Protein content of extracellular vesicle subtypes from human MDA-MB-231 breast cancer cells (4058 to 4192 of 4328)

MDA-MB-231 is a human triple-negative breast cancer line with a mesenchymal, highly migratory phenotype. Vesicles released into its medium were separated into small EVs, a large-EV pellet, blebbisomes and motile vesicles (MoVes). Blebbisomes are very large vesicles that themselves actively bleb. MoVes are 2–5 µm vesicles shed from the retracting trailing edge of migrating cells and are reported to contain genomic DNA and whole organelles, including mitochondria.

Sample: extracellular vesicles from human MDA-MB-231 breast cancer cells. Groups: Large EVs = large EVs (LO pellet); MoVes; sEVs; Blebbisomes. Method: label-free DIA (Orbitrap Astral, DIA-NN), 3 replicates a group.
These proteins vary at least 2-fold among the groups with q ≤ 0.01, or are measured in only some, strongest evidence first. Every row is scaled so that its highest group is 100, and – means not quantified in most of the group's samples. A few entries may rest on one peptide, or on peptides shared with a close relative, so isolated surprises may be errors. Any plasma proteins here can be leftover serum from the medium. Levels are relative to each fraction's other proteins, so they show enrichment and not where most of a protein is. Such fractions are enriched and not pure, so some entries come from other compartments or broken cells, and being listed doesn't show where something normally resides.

{"gene": "RGS12", "protein": "Regulator of G-protein signaling 12", "Large EVs": 100, "MoVes": 50, "sEVs": 54, "Blebbisomes": 44}
{"gene": "DCAF16", "protein": "DDB1- and CUL4-associated factor 16", "Large EVs": 88, "MoVes": 40, "sEVs": 100, "Blebbisomes": 79}
{"gene": "RRP15", "protein": "RRP15-like protein", "Large EVs": 98, "MoVes": "–", "sEVs": 100, "Blebbisomes": 40}
{"gene": "MMS22L", "protein": "Protein MMS22-like", "Large EVs": "–", "MoVes": 51, "sEVs": 100, "Blebbisomes": 47}
{"gene": "SAMD9", "protein": "Sterile alpha motif domain-containing protein 9", "Large EVs": "–", "MoVes": 56, "sEVs": 100, "Blebbisomes": 46}
{"gene": "HVCN1", "protein": "Voltage-gated hydrogen channel 1", "Large EVs": 100, "MoVes": 93, "sEVs": 42, "Blebbisomes": 62}
{"gene": "LRIG2", "protein": "Leucine-rich repeats and immunoglobulin-like domains protein 2", "Large EVs": 89, "MoVes": 100, "sEVs": 41, "Blebbisomes": 77}
{"gene": "ACOT4", "protein": "Peroxisomal succinyl-coenzyme A thioesterase", "Large EVs": "–", "MoVes": 100, "sEVs": "–", "Blebbisomes": 35}
{"gene": "FAM171B", "protein": "Protein FAM171B", "Large EVs": "–", "MoVes": 43, "sEVs": 100, "Blebbisomes": 38}
{"gene": "ILKAP", "protein": "Integrin-linked kinase-associated serine/threonine phosphatase 2C", "Large EVs": 82, "MoVes": 66, "sEVs": 100, "Blebbisomes": 43}
{"gene": "AGO1", "protein": "Protein argonaute-1", "Large EVs": "–", "MoVes": 33, "sEVs": 100, "Blebbisomes": 50}
{"gene": "COX11", "protein": "Cytochrome c oxidase assembly protein COX11, mitochondrial", "Large EVs": 38, "MoVes": 100, "sEVs": "–", "Blebbisomes": 76}
{"gene": "IPO11", "protein": "Importin-11", "Large EVs": 43, "MoVes": 73, "sEVs": 100, "Blebbisomes": 77}
{"gene": "PRPF38A", "protein": "Pre-mRNA-splicing factor 38A", "Large EVs": 57, "MoVes": 38, "sEVs": 100, "Blebbisomes": 50}
{"gene": "TNFSF10", "protein": "Tumor necrosis factor ligand superfamily member 10", "Large EVs": 38, "MoVes": 40, "sEVs": 100, "Blebbisomes": 40}
{"gene": "PLCG1", "protein": "1-phosphatidylinositol 4,5-bisphosphate phosphodiesterase gamma-1", "Large EVs": 51, "MoVes": 49, "sEVs": 100, "Blebbisomes": 60}
{"gene": "CDK4", "protein": "Cyclin-dependent kinase 4", "Large EVs": 41, "MoVes": 79, "sEVs": 68, "Blebbisomes": 100}
{"gene": "CTNS", "protein": "Cystinosin", "Large EVs": 34, "MoVes": 36, "sEVs": 100, "Blebbisomes": 55}
{"gene": "PLEKHA5", "protein": "Pleckstrin homology domain-containing family A member 5", "Large EVs": 53, "MoVes": 55, "sEVs": 100, "Blebbisomes": 38}
{"gene": "TLR6", "protein": "Toll-like receptor 6", "Large EVs": 100, "MoVes": 40, "sEVs": 68, "Blebbisomes": 65}
{"gene": "FCGRT", "protein": "IgG receptor FcRn large subunit p51", "Large EVs": 57, "MoVes": 96, "sEVs": 33, "Blebbisomes": 100}
{"gene": "ARFGEF2", "protein": "Brefeldin A-inhibited guanine nucleotide-exchange protein 2", "Large EVs": 51, "MoVes": 48, "sEVs": 100, "Blebbisomes": 75}
{"gene": "PPP2R2D", "protein": "Serine/threonine-protein phosphatase 2A 55 kDa regulatory subunit B delta isoform", "Large EVs": "–", "MoVes": 48, "sEVs": 100, "Blebbisomes": 41}
{"gene": "LGALSL", "protein": "Galectin-related protein", "Large EVs": 100, "MoVes": 52, "sEVs": 73, "Blebbisomes": 42}
{"gene": "KRIT1", "protein": "Krev interaction trapped protein 1", "Large EVs": 57, "MoVes": 53, "sEVs": 100, "Blebbisomes": 42}
{"gene": "NOC3L", "protein": "Nucleolar complex protein 3 homolog", "Large EVs": 45, "MoVes": 38, "sEVs": 100, "Blebbisomes": 81}
{"gene": "TRPC4AP", "protein": "Short transient receptor potential channel 4-associated protein", "Large EVs": "–", "MoVes": 95, "sEVs": 43, "Blebbisomes": 100}
{"gene": "RPL37A", "protein": "Large ribosomal subunit protein eL43", "Large EVs": 69, "MoVes": 73, "sEVs": 43, "Blebbisomes": 100}
{"gene": "NLGN2", "protein": "Neuroligin-2", "Large EVs": "–", "MoVes": 58, "sEVs": 100, "Blebbisomes": 38}
{"gene": "SLC25A37", "protein": "Mitoferrin-1", "Large EVs": 37, "MoVes": 100, "sEVs": "–", "Blebbisomes": 60}
{"gene": "SMIM29", "protein": "Small integral membrane protein 29", "Large EVs": "–", "MoVes": "–", "sEVs": 100, "Blebbisomes": 39}
{"gene": "TP53BP2", "protein": "Apoptosis-stimulating of p53 protein 2", "Large EVs": 100, "MoVes": 98, "sEVs": 41, "Blebbisomes": 78}
{"gene": "MST1R", "protein": "Macrophage-stimulating protein receptor", "Large EVs": 60, "MoVes": 100, "sEVs": 46, "Blebbisomes": 54}
{"gene": "HLA-G", "protein": "HLA class I histocompatibility antigen, alpha chain G", "Large EVs": 100, "MoVes": 51, "sEVs": 49, "Blebbisomes": 72}
{"gene": "ATE1", "protein": "Arginyl-tRNA--protein transferase 1", "Large EVs": 40, "MoVes": 41, "sEVs": 100, "Blebbisomes": 43}
{"gene": "ZFYVE21", "protein": "Zinc finger FYVE domain-containing protein 21", "Large EVs": "–", "MoVes": 37, "sEVs": 100, "Blebbisomes": 53}
{"gene": "MAP3K11", "protein": "Mitogen-activated protein kinase kinase kinase 11", "Large EVs": 100, "MoVes": 37, "sEVs": 50, "Blebbisomes": 46}
{"gene": "DNLZ", "protein": "DNL-type zinc finger protein", "Large EVs": "–", "MoVes": 100, "sEVs": "–", "Blebbisomes": 44}
{"gene": "TMEM237", "protein": "Transmembrane protein 237", "Large EVs": 80, "MoVes": 62, "sEVs": 100, "Blebbisomes": 43}
{"gene": "NUP62", "protein": "Nuclear pore glycoprotein p62", "Large EVs": 57, "MoVes": 43, "sEVs": 53, "Blebbisomes": 100}
{"gene": "S100A2", "protein": "Protein S100-A2", "Large EVs": 100, "MoVes": 74, "sEVs": 48, "Blebbisomes": 63}
{"gene": "IMPDH1", "protein": "Inosine-5'-monophosphate dehydrogenase 1", "Large EVs": 49, "MoVes": 72, "sEVs": 100, "Blebbisomes": 88}
{"gene": "UFL1", "protein": "E3 UFM1-protein ligase 1", "Large EVs": 73, "MoVes": 47, "sEVs": 100, "Blebbisomes": 76}
{"gene": "GOLGA4", "protein": "Golgin subfamily A member 4", "Large EVs": 100, "MoVes": 44, "sEVs": 79, "Blebbisomes": 59}
{"gene": "BIN1", "protein": "Myc box-dependent-interacting protein 1", "Large EVs": 100, "MoVes": 54, "sEVs": 40, "Blebbisomes": 50}
{"gene": "RIOK2", "protein": "Serine/threonine-protein kinase RIO2", "Large EVs": "–", "MoVes": 46, "sEVs": 100, "Blebbisomes": 49}
{"gene": "IFT81", "protein": "Intraflagellar transport protein 81 homolog", "Large EVs": "–", "MoVes": 37, "sEVs": 100, "Blebbisomes": 67}
{"gene": "TOM1L2", "protein": "TOM1-like protein 2", "Large EVs": 45, "MoVes": 56, "sEVs": 100, "Blebbisomes": 59}
{"gene": "SLC10A3", "protein": "P3 protein", "Large EVs": "–", "MoVes": 100, "sEVs": 37, "Blebbisomes": 51}
{"gene": "COMMD4", "protein": "COMM domain-containing protein 4", "Large EVs": "–", "MoVes": 97, "sEVs": 45, "Blebbisomes": 100}
{"gene": "C11orf68", "protein": "UPF0696 protein C11orf68", "Large EVs": 47, "MoVes": 66, "sEVs": 49, "Blebbisomes": 100}
{"gene": "MED16", "protein": "Mediator of RNA polymerase II transcription subunit 16", "Large EVs": 50, "MoVes": 42, "sEVs": 100, "Blebbisomes": 38}
{"gene": "GALK2", "protein": "N-acetylgalactosamine kinase", "Large EVs": "–", "MoVes": 94, "sEVs": 100, "Blebbisomes": 45}
{"gene": "AKAP17A", "protein": "A-kinase anchor protein 17A", "Large EVs": "–", "MoVes": 49, "sEVs": 100, "Blebbisomes": 45}
{"gene": "SNX8", "protein": "Sorting nexin-8", "Large EVs": 49, "MoVes": 95, "sEVs": 86, "Blebbisomes": 100}
{"gene": "SAMD4B", "protein": "Protein Smaug homolog 2", "Large EVs": "–", "MoVes": 66, "sEVs": 43, "Blebbisomes": 100}
{"gene": "IFT172", "protein": "Intraflagellar transport protein 172 homolog", "Large EVs": "–", "MoVes": 100, "sEVs": 100, "Blebbisomes": 44}
{"gene": "PCNT", "protein": "Pericentrin", "Large EVs": "–", "MoVes": 40, "sEVs": 100, "Blebbisomes": 62}
{"gene": "ASCC2", "protein": "Activating signal cointegrator 1 complex subunit 2", "Large EVs": 100, "MoVes": 38, "sEVs": 71, "Blebbisomes": 47}
{"gene": "ORC4", "protein": "Origin recognition complex subunit 4", "Large EVs": 39, "MoVes": 65, "sEVs": 100, "Blebbisomes": 73}
{"gene": "MIEF1", "protein": "Mitochondrial ribosome and complex I assembly factor AltMIEF1", "Large EVs": 43, "MoVes": 100, "sEVs": "–", "Blebbisomes": 60}
{"gene": "SEC24A", "protein": "Protein transport protein Sec24A", "Large EVs": 62, "MoVes": 47, "sEVs": 100, "Blebbisomes": 63}
{"gene": "RSPRY1", "protein": "RING finger and SPRY domain-containing protein 1", "Large EVs": 58, "MoVes": 71, "sEVs": 100, "Blebbisomes": 47}
{"gene": "RPTOR", "protein": "Regulatory-associated protein of mTOR", "Large EVs": 49, "MoVes": 90, "sEVs": 100, "Blebbisomes": 85}
{"gene": "ABRAXAS2", "protein": "BRISC complex subunit Abraxas 2", "Large EVs": 80, "MoVes": 47, "sEVs": 90, "Blebbisomes": 100}
{"gene": "INHBA", "protein": "Inhibin beta A chain", "Large EVs": 45, "MoVes": 53, "sEVs": 100, "Blebbisomes": "–"}
{"gene": "BTAF1", "protein": "TATA-binding protein-associated factor 172", "Large EVs": 50, "MoVes": 36, "sEVs": 100, "Blebbisomes": 55}
{"gene": "CSTF3", "protein": "Cleavage stimulation factor subunit 3", "Large EVs": 94, "MoVes": 40, "sEVs": 100, "Blebbisomes": 78}
{"gene": "MSLN", "protein": "Mesothelin", "Large EVs": 54, "MoVes": 100, "sEVs": 79, "Blebbisomes": 44}
{"gene": "RBM10", "protein": "RNA-binding protein 10", "Large EVs": 100, "MoVes": "–", "sEVs": 84, "Blebbisomes": 40}
{"gene": "HELLS", "protein": "Lymphoid-specific helicase", "Large EVs": "–", "MoVes": "–", "sEVs": 100, "Blebbisomes": 37}
{"gene": "NLRC3", "protein": "NLR family CARD domain-containing protein 3", "Large EVs": 46, "MoVes": 63, "sEVs": "–", "Blebbisomes": 100}
{"gene": "RAP2C", "protein": "Ras-related protein Rap-2c", "Large EVs": "–", "MoVes": 55, "sEVs": 100, "Blebbisomes": 47}
{"gene": "PIK3R2", "protein": "Phosphatidylinositol 3-kinase regulatory subunit beta", "Large EVs": 43, "MoVes": 54, "sEVs": 100, "Blebbisomes": 59}
{"gene": "MORF4L2", "protein": "Mortality factor 4-like protein 2", "Large EVs": 43, "MoVes": 45, "sEVs": 74, "Blebbisomes": 100}
{"gene": "TBC1D5", "protein": "TBC1 domain family member 5", "Large EVs": "–", "MoVes": 56, "sEVs": 100, "Blebbisomes": 40}
{"gene": "CLTA", "protein": "Clathrin light chain A", "Large EVs": 80, "MoVes": 50, "sEVs": 62, "Blebbisomes": 100}
{"gene": "TFIP11", "protein": "Tuftelin-interacting protein 11", "Large EVs": 43, "MoVes": 52, "sEVs": 100, "Blebbisomes": 52}
{"gene": "TSR3", "protein": "18S rRNA aminocarboxypropyltransferase", "Large EVs": 48, "MoVes": 60, "sEVs": 100, "Blebbisomes": 96}
{"gene": "KCTD14", "protein": "BTB/POZ domain-containing protein KCTD14", "Large EVs": 46, "MoVes": 94, "sEVs": 100, "Blebbisomes": 97}
{"gene": "INTS10", "protein": "Integrator complex subunit 10", "Large EVs": "–", "MoVes": 50, "sEVs": 100, "Blebbisomes": 37}
{"gene": "CERS4", "protein": "Ceramide synthase 4", "Large EVs": 47, "MoVes": 100, "sEVs": "–", "Blebbisomes": 91}
{"gene": "PPP3CB", "protein": "Serine/threonine-protein phosphatase 2B catalytic subunit beta isoform", "Large EVs": 100, "MoVes": 52, "sEVs": 45, "Blebbisomes": 57}
{"gene": "CORO7", "protein": "Coronin-7", "Large EVs": 49, "MoVes": 44, "sEVs": 100, "Blebbisomes": 53}
{"gene": "HAUS4", "protein": "HAUS augmin-like complex subunit 4", "Large EVs": 50, "MoVes": 69, "sEVs": 93, "Blebbisomes": 100}
{"gene": "KDM3B", "protein": "Lysine-specific demethylase 3B", "Large EVs": 70, "MoVes": 40, "sEVs": 100, "Blebbisomes": 85}
{"gene": "APH1B", "protein": "Gamma-secretase subunit APH-1B", "Large EVs": 89, "MoVes": 100, "sEVs": 70, "Blebbisomes": 45}
{"gene": "SOWAHC", "protein": "Ankyrin repeat domain-containing protein SOWAHC", "Large EVs": "–", "MoVes": 38, "sEVs": 40, "Blebbisomes": 100}
{"gene": "PDE10A", "protein": "cAMP and cAMP-inhibited cGMP 3',5'-cyclic phosphodiesterase 10A", "Large EVs": 78, "MoVes": 100, "sEVs": 49, "Blebbisomes": 97}
{"gene": "CSNK1D", "protein": "Casein kinase I isoform delta", "Large EVs": 100, "MoVes": 38, "sEVs": 91, "Blebbisomes": 38}
{"gene": "CLCN5", "protein": "H(+)/Cl(-) exchange transporter 5", "Large EVs": 78, "MoVes": 100, "sEVs": 43, "Blebbisomes": 56}
{"gene": "CDC26", "protein": "Anaphase-promoting complex subunit CDC26", "Large EVs": 100, "MoVes": 36, "sEVs": 56, "Blebbisomes": 53}
{"gene": "TCAF1", "protein": "TRPM8 channel-associated factor 1", "Large EVs": 47, "MoVes": 80, "sEVs": 85, "Blebbisomes": 100}
{"gene": "SFT2D3", "protein": "Vesicle transport protein SFT2C", "Large EVs": 44, "MoVes": 100, "sEVs": 52, "Blebbisomes": 38}
{"gene": "PCM1", "protein": "Pericentriolar material 1 protein", "Large EVs": 45, "MoVes": 38, "sEVs": 100, "Blebbisomes": 47}
{"gene": "FAM185A", "protein": "Protein FAM185A", "Large EVs": 53, "MoVes": 100, "sEVs": "–", "Blebbisomes": 42}
{"gene": "FZD1", "protein": "Frizzled-1", "Large EVs": 100, "MoVes": 47, "sEVs": 65, "Blebbisomes": 60}
{"gene": "MAN2B2", "protein": "Epididymis-specific alpha-mannosidase", "Large EVs": 100, "MoVes": 72, "sEVs": 40, "Blebbisomes": 53}
{"gene": "RGS10", "protein": "Regulator of G-protein signaling 10", "Large EVs": 100, "MoVes": 63, "sEVs": 43, "Blebbisomes": 46}
{"gene": "HINT1", "protein": "Adenosine 5'-monophosphoramidase HINT1", "Large EVs": 45, "MoVes": 85, "sEVs": 42, "Blebbisomes": 100}
{"gene": "DNAAF5", "protein": "Dynein axonemal assembly factor 5", "Large EVs": 41, "MoVes": 88, "sEVs": 87, "Blebbisomes": 100}
{"gene": "MAP4K2", "protein": "Mitogen-activated protein kinase kinase kinase kinase 2", "Large EVs": "–", "MoVes": "–", "sEVs": 100, "Blebbisomes": 42}
{"gene": "BTBD10", "protein": "BTB/POZ domain-containing protein 10", "Large EVs": "–", "MoVes": 41, "sEVs": 64, "Blebbisomes": 100}
{"gene": "TGFB1I1", "protein": "Transforming growth factor beta-1-induced transcript 1 protein", "Large EVs": 100, "MoVes": 64, "sEVs": 45, "Blebbisomes": 63}
{"gene": "CWC22", "protein": "Pre-mRNA-splicing factor CWC22 homolog", "Large EVs": 97, "MoVes": 44, "sEVs": 100, "Blebbisomes": 82}
{"gene": "KNSTRN", "protein": "Small kinetochore-associated protein", "Large EVs": 45, "MoVes": 42, "sEVs": 87, "Blebbisomes": 100}
{"gene": "TPMT", "protein": "Thiopurine S-methyltransferase", "Large EVs": 100, "MoVes": 85, "sEVs": 44, "Blebbisomes": 60}
{"gene": "PRAG1", "protein": "Inactive tyrosine-protein kinase PRAG1", "Large EVs": 45, "MoVes": 100, "sEVs": 63, "Blebbisomes": 74}
{"gene": "PUDP", "protein": "Pseudouridine-5'-phosphatase", "Large EVs": 80, "MoVes": 93, "sEVs": 47, "Blebbisomes": 100}
{"gene": "VLDLR", "protein": "Very low-density lipoprotein receptor", "Large EVs": 40, "MoVes": 100, "sEVs": 63, "Blebbisomes": 52}
{"gene": "GNPNAT1", "protein": "Glucosamine 6-phosphate N-acetyltransferase", "Large EVs": "–", "MoVes": 68, "sEVs": 100, "Blebbisomes": 40}
{"gene": "TBL2", "protein": "Transducin beta-like protein 2", "Large EVs": 45, "MoVes": 100, "sEVs": 81, "Blebbisomes": 92}
{"gene": "NMRAL1", "protein": "NmrA-like family domain-containing protein 1", "Large EVs": 43, "MoVes": 89, "sEVs": 100, "Blebbisomes": 47}
{"gene": "PUS7", "protein": "Pseudouridylate synthase 7 homolog", "Large EVs": 84, "MoVes": 49, "sEVs": 100, "Blebbisomes": 62}
{"gene": "GPCPD1", "protein": "Glycerophosphocholine phosphodiesterase GPCPD1", "Large EVs": "–", "MoVes": 41, "sEVs": 100, "Blebbisomes": 38}
{"gene": "ATG5", "protein": "Autophagy protein 5", "Large EVs": 47, "MoVes": 59, "sEVs": 100, "Blebbisomes": 76}
{"gene": "WASHC2A", "protein": "WASH complex subunit 2A", "Large EVs": 90, "MoVes": 49, "sEVs": 100, "Blebbisomes": 51}
{"gene": "ITSN1", "protein": "Intersectin-1", "Large EVs": 100, "MoVes": 98, "sEVs": 69, "Blebbisomes": 49}
{"gene": "BLOC1S3", "protein": "Biogenesis of lysosome-related organelles complex 1 subunit 3", "Large EVs": 100, "MoVes": "–", "sEVs": 59, "Blebbisomes": 37}
{"gene": "PUM2", "protein": "Pumilio homolog 2", "Large EVs": "–", "MoVes": 42, "sEVs": 66, "Blebbisomes": 100}
{"gene": "GOLGA2", "protein": "Golgin subfamily A member 2", "Large EVs": "–", "MoVes": 46, "sEVs": 100, "Blebbisomes": 41}
{"gene": "PFKFB4", "protein": "6-phosphofructo-2-kinase/fructose-2,6-bisphosphatase 4", "Large EVs": "–", "MoVes": 48, "sEVs": 100, "Blebbisomes": 44}
{"gene": "PALM2AKAP2", "protein": "PALM2-AKAP2 fusion protein", "Large EVs": 100, "MoVes": 82, "sEVs": 79, "Blebbisomes": 47}
{"gene": "WDR3", "protein": "WD repeat-containing protein 3", "Large EVs": 38, "MoVes": 54, "sEVs": 100, "Blebbisomes": 63}
{"gene": "SLC25A21", "protein": "Mitochondrial 2-oxodicarboxylate carrier", "Large EVs": "–", "MoVes": 100, "sEVs": "–", "Blebbisomes": 44}
{"gene": "QNG1", "protein": "Queuosine 5'-phosphate N-glycosylase/hydrolase", "Large EVs": 44, "MoVes": 61, "sEVs": 100, "Blebbisomes": 69}
{"gene": "AAMP", "protein": "Angio-associated migratory cell protein", "Large EVs": 100, "MoVes": 62, "sEVs": 46, "Blebbisomes": 75}
{"gene": "CCDC85C", "protein": "Coiled-coil domain-containing protein 85C", "Large EVs": "–", "MoVes": 100, "sEVs": 41, "Blebbisomes": 41}
{"gene": "KPNA4", "protein": "Importin subunit alpha-3", "Large EVs": 74, "MoVes": 83, "sEVs": 41, "Blebbisomes": 100}
{"gene": "ECT2", "protein": "Protein ECT2", "Large EVs": 39, "MoVes": 100, "sEVs": 65, "Blebbisomes": 78}
{"gene": "DNAJB2", "protein": "DnaJ homolog subfamily B member 2", "Large EVs": 55, "MoVes": 53, "sEVs": 100, "Blebbisomes": 43}
{"gene": "LTN1", "protein": "E3 ubiquitin-protein ligase listerin", "Large EVs": 45, "MoVes": 84, "sEVs": 86, "Blebbisomes": 100}
{"gene": "URGCP", "protein": "Up-regulator of cell proliferation", "Large EVs": 42, "MoVes": 59, "sEVs": 100, "Blebbisomes": 76}
{"gene": "CDAN1", "protein": "Codanin-1", "Large EVs": "–", "MoVes": 96, "sEVs": 39, "Blebbisomes": 100}
{"gene": "VAMP3", "protein": "Vesicle-associated membrane protein 3", "Large EVs": 93, "MoVes": 39, "sEVs": 100, "Blebbisomes": 38}